Tear fluid proteins in Pax6 heterozygous and control mice of both sexes, before and after corneal abrasion [1-315 of 630]

Tears were collected with a fine capillary from the eyes of female and male mice, and each sample pooled the tears of two animals of the same sex, genotype and condition. The mutants are Pax6 heterozygotes carrying a pathogenic mutation, which models aniridia. PAX6 is a transcription factor needed for eye and lacrimal gland development, and losing one copy leads to limbal stem cell deficiency and tear film abnormalities. Tears were sampled at baseline and 18 h after the corneal epithelium of the right eye was abraded.

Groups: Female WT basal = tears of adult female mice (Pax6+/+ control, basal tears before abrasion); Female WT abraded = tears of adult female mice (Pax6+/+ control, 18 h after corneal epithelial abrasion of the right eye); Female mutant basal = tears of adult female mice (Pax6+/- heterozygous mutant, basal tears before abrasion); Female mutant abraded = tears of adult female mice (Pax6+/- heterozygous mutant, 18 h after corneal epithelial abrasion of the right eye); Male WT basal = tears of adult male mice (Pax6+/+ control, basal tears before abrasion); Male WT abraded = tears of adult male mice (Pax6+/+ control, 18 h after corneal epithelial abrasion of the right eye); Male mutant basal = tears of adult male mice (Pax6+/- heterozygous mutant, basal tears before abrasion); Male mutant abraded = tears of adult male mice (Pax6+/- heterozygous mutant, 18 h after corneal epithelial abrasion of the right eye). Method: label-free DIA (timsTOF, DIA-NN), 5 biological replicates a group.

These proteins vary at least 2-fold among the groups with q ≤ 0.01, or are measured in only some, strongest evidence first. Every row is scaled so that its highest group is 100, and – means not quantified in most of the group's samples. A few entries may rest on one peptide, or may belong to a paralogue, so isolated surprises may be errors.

gene	Female WT basal	Female WT abraded	Female mutant basal	Female mutant abraded	Male WT basal	Male WT abraded	Male mutant basal	Male mutant abraded
Leg1	<1	1	<1	<1	91	88	100	79
Pnliprp1	100	75	58	56	<1	<1	<1	1
B2m	1	3	1	5	86	85	100	70
Alb	<1	29	3	100	<1	7	1	79
Serpina1c	<1	21	2	58	<1	11	2	100
Serpina1b	<1	24	2	88	1	11	2	100
Tf	1	33	3	100	1	11	2	97
Scgb2b20	5	3	<1	2	78	78	100	68
Hpx	<1	24	2	100	–	9	2	73
Apoa1	–	5	<1	50	–	3	<1	100
Ttr	6	22	2	50	<1	8	2	100
Serpina3k	<1	19	1	67	13	18	27	100
Obp1b	100	76	41	51	8	8	3	2
Wfdc12	4	5	6	12	77	48	100	55
Gc	2	40	4	100	–	15	5	98
Mup4	10	7	7	10	94	83	100	67
C3	2	17	4	88	3	7	4	100
St6galnac2	9	6	7	6	56	43	100	59
Lcn2	1	24	6	53	24	41	15	100
Htra1	14	10	5	6	100	65	26	19
Ces1c	–	18	2	100	–	4	2	53
Apoa4	–	35	2	100	–	9	–	91
Mup5	4	3	10	14	34	46	100	70
Ahsg	–	36	3	100	–	10	–	54
Kng1	–	24	2	100	–	8	–	87
Plg	–	34	3	86	–	8	–	100
Ighg2b	3	27	4	100	7	7	6	41
Azgp1	–	22	8	36	54	53	97	100
P03987	5	17	3	100	–	7	–	50
Olfml3	–	5	–	–	100	53	64	37
Serpina3n	–	49	4	86	5	19	–	100
Lpo	34	26	9	15	100	88	67	63
Pwwp2b	–	2	–	–	27	36	100	67
Serpina6	–	23	2	100	–	3	–	64
Ptma	13	100	43	94	9	58	19	75
Cp	–	18	5	91	–	10	–	100
Fetub	–	46	3	100	–	15	–	91
Cfl1	9	41	20	56	8	19	12	100
Serpina1d	–	25	3	100	–	7	3	50
Mup20	15	10	11	14	99	95	100	65
Aqp5	100	29	33	9	81	29	34	8
Os9	27	16	20	14	80	58	100	67
Gyg1	100	78	14	11	84	85	32	10
Upk1b	100	36	48	19	72	43	37	13
A2ml1	100	73	6	10	10	10	8	3
Apoh	–	48	5	99	–	17	–	100
Slc6a14	15	9	20	16	–	94	–	100
A1bg	–	15	2	100	–	–	–	–
Fastk	23	15	16	11	66	59	100	64
Itih2	22	23	13	55	80	70	100	92
Nup93	33	25	11	17	100	81	58	58
Mcfd2	–	–	14	15	68	72	96	100
Furin	89	100	68	82	13	17	21	19
Arg1	50	21	100	62	42	24	76	56
Cfb	–	31	6	72	–	13	–	100
Mup1	11	8	–	5	57	100	49	53
Galns	36	32	17	24	100	72	54	48
Gsn	23	55	26	100	16	22	20	59
Spag9	14	10	–	–	99	81	100	62
Fgg	7	8	–	78	52	26	29	100
Tnfsf13	26	17	25	17	56	44	100	62
Klk1b11	29	17	22	19	100	90	100	74
Man1a1	26	24	18	26	69	47	100	80
Mup2	15	9	5	9	55	100	50	51
Scin	100	71	46	27	82	71	49	23
Grn	25	21	24	35	78	71	100	76
Aldh3b2	100	45	79	38	88	46	94	31
Fga	–	6	–	73	–	–	–	100
Apcs	–	25	10	100	–	5	–	86
Myo5a	–	–	14	–	56	77	100	67
Serpinc1	–	30	6	93	29	10	–	100
Psca	100	22	60	24	56	16	43	18
Eps8l2	100	45	93	41	77	40	77	31
Serpinf2	–	26	5	100	–	–	–	88
Podn	32	32	19	37	90	76	100	76
Srpra	22	21	28	30	80	56	100	79
Aldh3a1	100	97	46	18	73	98	50	17
Mup3	14	7	9	12	68	100	70	58
S100a8	–	24	4	45	–	7	–	100
Sil1	28	21	25	27	56	55	100	92
Prss8	30	19	24	35	100	84	86	69
Hrg	–	27	–	100	–	7	–	92
Inhca	–	39	6	100	–	18	–	100
Nccrp1	100	33	99	43	81	40	83	30
Man2a1	30	26	21	23	66	59	100	85
Bmp5	23	15	15	19	100	75	95	57
Plac8	100	30	66	25	42	5	11	8
Upk3bl1	100	42	58	29	94	49	51	24
Lta4h	21	39	25	49	19	27	16	100
Upp1	31	34	100	52	25	32	68	44
Aldh1a3	27	64	53	100	20	57	34	70
Selenof	36	27	28	29	85	87	100	95
Il1rap	37	43	42	61	16	24	21	100
Htatip2	–	12	20	24	–	65	100	72
Dnajc3	28	21	25	35	67	60	100	88
Gsr	36	68	45	100	20	37	24	73
Hp	100	82	76	88	35	23	45	27
Ptgr1	100	60	53	31	82	65	46	28
Tkt	87	84	23	21	67	100	29	21
Plekhs1	76	20	100	33	60	–	82	41
Hexb	24	16	30	28	40	54	100	73
Serpinf1	–	89	18	86	–	36	–	100
Irf6	18	100	24	51	21	56	16	22
Gstm1	30	58	66	94	25	46	44	100
Serpina3m	–	31	3	66	100	28	41	47
Mab21l4	89	31	100	53	80	35	81	43
Krt7	42	23	100	63	21	19	33	40
Scgb2b24	29	23	20	25	71	58	100	62
Anxa3	21	34	100	67	–	31	44	96
Stau1	–	–	17	29	100	78	100	68
Ocm	36	19	99	38	–	31	100	42
Galnt10	45	24	27	29	71	70	100	72
Gsta2	100	63	51	32	78	63	35	27
Itih4	–	16	–	100	–	8	–	83
Arhgdib	15	35	39	50	18	25	34	100
Fgb	–	7	–	78	–	–	–	100
Fuca1	32	26	23	48	78	60	100	69
F2	–	30	–	100	–	11	–	86
Ly6g6c	100	26	25	24	57	24	33	24
Lcp1	–	28	7	49	–	12	–	100
Efcc1	–	100	–	–	21	34	–	15
Gfpt1	72	41	100	54	53	36	78	43
Samhd1	38	39	100	68	33	29	73	67
Flna	25	40	38	67	22	29	29	100
C4b	–	16	9	62	–	18	23	100
Il1rn	29	56	100	93	28	41	40	92
Agt	34	39	22	100	–	12	–	67
Gsto1	71	33	100	41	52	33	81	34
Cdh1	43	37	30	35	78	92	100	83
Ctsh	33	25	41	40	63	54	100	64
Serpinb1a	25	43	50	63	24	32	36	100
Tcn2	60	38	26	29	76	81	100	85
H2-Q10	16	24	22	73	–	–	–	100
Pfn1	34	57	42	57	27	44	24	100
Crygd	7	–	–	44	–	–	–	100
Ighg1	–	20	–	100	–	9	–	87
Gda	48	51	100	70	38	38	72	59
P3h4	33	25	34	40	81	45	100	56
Gpi	28	43	41	53	26	35	28	100
Dpp4	–	23	20	40	100	71	77	73
Chil3	–	13	3	42	–	5	–	100
Ctsl	33	30	27	38	57	71	85	100
Tgfbi	–	100	–	35	–	33	–	18
Mal2	100	32	62	36	70	31	42	24
Cdh3	21	13	9	13	28	76	93	100
Nucb1	38	31	35	41	82	77	100	72
Muc4	100	44	90	45	82	39	76	35
Evpl	100	42	81	48	79	43	69	39
Tagln2	33	93	51	96	45	69	43	100
Ecm1	41	36	75	100	33	25	63	100
Tgm2	100	41	26	17	53	39	24	10
Mug1	17	16	20	61	30	30	27	100
Tor1b	36	35	32	38	73	83	100	85
Phgdh	32	100	41	72	43	94	40	57
Hspb1	100	80	51	36	83	84	56	31
S100a10	86	38	100	59	68	39	65	27
Clic3	100	67	53	38	63	49	68	20
Pzp	–	12	16	100	17	19	–	87
Actn4	100	77	88	54	76	70	75	36
Jmjd8	–	22	–	–	58	52	100	68
Cndp2	37	44	100	64	32	39	56	52
Aacs	91	69	100	61	73	62	86	36
Ppl	100	42	93	55	83	42	76	44
Spcs3	44	29	44	42	85	49	100	72
Tjp1	82	44	82	47	80	49	100	38
Fn1	–	15	–	72	–	–	–	100
Fgl2	13	–	17	–	66	54	100	58
Egfr	70	43	51	79	16	23	24	100
Plet1	47	28	35	60	87	100	87	98
Hmgcs1	38	100	49	94	–	71	45	65
Znf185	89	45	100	49	69	33	70	40
Anxa9	100	22	95	42	83	–	79	33
Lad1	40	32	51	33	64	63	100	48
Stfa1	68	37	100	55	50	38	77	40
Serpinb5	100	87	63	58	68	84	48	35
Pmm1	54	26	100	50	–	20	–	–
B4galnt1	41	32	34	33	77	65	100	80
Proc	45	31	24	34	61	52	100	84
Atp2b1	41	25	43	41	100	–	–	74
Atp1b3	27	31	39	39	–	–	84	100
Galnt3	50	28	49	56	93	62	100	77
Hspa8	47	100	65	92	39	76	41	78
Clu	65	52	27	49	67	79	75	100
Myo6	75	46	57	32	89	73	100	49
Gsta4	100	61	76	52	81	71	60	36
Cotl1	33	60	38	60	33	46	33	100
Fam3a	40	32	32	45	86	100	98	91
Lyz2	–	20	9	53	–	12	–	100
Exoc2	47	–	15	30	90	78	99	100
Sirt5	–	–	–	100	–	–	25	–
Cdcp3	–	–	–	–	28	21	100	69
Capn1	100	53	80	50	98	74	89	53
Acp5	–	–	25	32	86	–	–	100
Eps8l1	100	58	88	52	82	57	83	38
Adam15	30	26	30	34	86	53	100	73
Hexa	40	31	48	47	80	68	100	84
Vim	25	27	28	48	–	25	15	100
Sdf4	40	35	33	35	75	61	100	73
Pea15	100	82	80	55	82	57	51	29
Tubb5	53	100	48	68	40	68	38	62
Scel	100	42	95	59	87	42	87	40
Vtn	–	15	–	93	–	–	–	100
Itgam	22	10	18	22	–	–	–	100
Anxa2	78	40	100	56	68	40	53	40
Casp1	49	22	34	28	–	–	–	100
Hmgb2	15	31	30	39	–	34	37	100
Hopx	56	31	55	–	96	87	100	–
Anxa1	48	60	98	89	43	60	41	100
Cda	83	51	100	50	73	59	74	40
Nod2	100	–	23	12	–	–	–	–
Cfi	–	29	16	100	–	–	–	83
Serpina10	–	8	–	69	–	–	–	100
Myh14	100	69	86	49	80	67	83	46
Cbr2	52	40	100	80	34	27	38	61
Klhl21	15	21	25	20	78	60	100	89
Ttn	23	17	15	25	38	37	100	70
Gpx3	–	34	–	100	–	20	–	69
H6pd	–	–	27	34	64	64	100	85
Plxna3	–	–	–	–	49	63	100	66
Kctd12	51	38	100	78	43	32	70	64
Myh9	58	100	75	97	46	77	53	95
Rbp4	–	37	–	72	–	21	–	100
Gnptg	44	32	40	42	73	59	100	73
Mia	100	68	54	52	34	28	34	35
Aprt	42	75	26	69	50	57	–	100
Orm1	–	36	–	100	–	21	–	92
Slc3a2	32	27	24	42	33	100	38	55
Hspa1b/Hspa1a	100	84	86	57	72	81	69	38
Mpo	–	7	15	24	–	7	–	100
Msn	–	42	22	76	–	27	35	100
Itih1	–	12	–	96	–	–	–	100
Pak1	84	90	47	53	–	100	–	22
Gbp2	64	29	100	41	55	32	54	34
Krt19	37	23	100	60	31	29	36	39
Afm	–	17	–	100	–	–	–	73
Capns1	100	57	80	50	99	70	82	50
Capn5	100	35	66	47	88	51	65	39
Apoa2	–	12	–	100	–	–	–	97
Slc44a4	55	32	100	70	39	–	41	–
Serpind1	–	31	15	86	43	–	–	100
Serping1	–	17	–	74	–	–	–	100
Coro1a	–	27	11	40	–	20	–	100
H1-3	36	24	41	46	29	25	27	100
Rcc2	30	96	54	98	–	88	–	100
Pdlim2	–	–	24	24	61	–	100	–
Acsl6	66	49	100	63	–	30	–	62
Bpifb9a	100	39	28	22	28	26	30	18
Q91Z58	91	51	69	50	100	58	84	40
Cbx3	28	58	47	69	–	55	–	100
Epb41l1	100	67	89	55	78	52	100	44
Acadm	78	49	100	74	75	38	74	59
Krt8	54	25	100	84	40	33	26	59
Apoc3	–	21	–	100	–	–	–	84
Tjp3	100	43	98	52	68	44	96	–
Lgals7	32	38	98	100	40	40	70	74
Gpcpd1	78	48	100	58	76	41	79	46
P03976	11	12	29	100	–	–	–	–
Acss2	56	39	93	61	–	–	100	–
Stmn1	–	81	28	80	–	76	–	100
Ctsa	44	30	52	44	64	58	100	81
Ambp	–	15	–	100	–	–	–	89
Hk3	–	28	15	29	–	–	–	100
Rac2	–	22	–	32	–	10	–	100
Set	32	100	57	69	–	98	68	90
Sumo2	40	100	62	73	51	81	43	82
Manba	59	35	30	38	100	76	–	90
Pigr	32	34	49	100	26	28	22	31
Ptgds	–	36	17	100	21	31	51	82
Paics	–	80	34	70	–	100	–	96
Acot3	–	–	18	–	100	–	90	56
Txndc17	100	85	62	53	69	76	53	42
Erich5	90	100	56	39	79	99	78	–
Alpl	100	44	47	45	55	39	54	28
Serpinb8	93	56	100	64	76	57	87	48
Ppa1	71	97	53	60	66	100	69	35
Qsox1	43	40	34	40	78	76	100	74
Tor1a	52	38	38	41	82	93	100	80
Cln5	38	34	36	50	60	62	100	85
Arf5	48	49	54	39	62	71	100	82
H3-5/H3c1/H3c2/…	43	31	36	51	30	25	19	100
H1-4	35	27	21	30	38	31	33	100
Arl6ip5	38	35	40	35	63	51	100	–
Adprh	39	49	35	39	–	–	–	100
Trex2	100	45	82	49	80	–	91	48
Anxa6	100	67	50	40	75	58	44	26
Mapkapk2	92	100	87	93	–	38	31	42
Arhgef18	27	–	36	23	–	–	100	–
Has1	27	32	23	29	–	–	–	100
Ywhah	52	96	83	100	45	70	71	94
Apoe	–	38	–	85	–	22	–	100
Gpx1	61	81	38	66	53	65	40	100
Eif3j1/Eif3j2	34	49	33	42	–	100	–	–
C8g	–	–	–	19	–	22	–	100
Pnp	54	54	74	79	39	39	48	100
Tln1	31	43	37	57	–	36	31	100
Cab39	100	59	91	60	56	44	69	46
Galc	47	31	36	33	54	58	100	72
Nudt4	70	34	38	34	100	74	75	–
Ppt1	38	31	43	47	68	64	100	75
Rhpn2	100	44	86	59	86	52	79	42
Pgam1	43	67	47	71	43	49	37	100
Akr1b1	100	71	75	46	66	68	66	43
Nsdhl	82	36	100	44	38	–	38	27
Cyp4a12b	45	29	53	51	95	86	100	84
Sarg	57	32	73	40	83	61	93	100
Aldoa	61	77	63	80	50	66	45	100
Gstm6	100	90	43	35	–	–	–	–
Kdm5d	42	29	28	31	79	–	100	57
Prdx6	100	93	53	48	81	91	53	44
Psat1	42	100	72	92	42	83	72	66
Rhog	–	37	28	52	22	24	–	100
Mvd	42	100	58	97	–	61	44	35
Ifitm1	100	58	94	42	53	40	55	38
Sh3bgrl	–	45	22	43	–	–	–	100
Galnt4	65	41	44	38	100	78	82	69

Sex dominates many of the top rows, which fits the strong sexual dimorphism of the mouse lacrimal gland. LEG1 homolog, beta-2-microglobulin, secretoglobin 2B20 and major urinary proteins 4 and 5 are highest in males, while inactive pancreatic lipase-related protein 1 and odorant-binding protein 1b are highest in females. After abrasion, plasma proteins such as albumin, transferrin, hemopexin, alpha-1-antitrypsins, apolipoproteins and complement C3 rise in the tears, most strongly in the mutants of either sex, which is consistent with exudation from the injured ocular surface.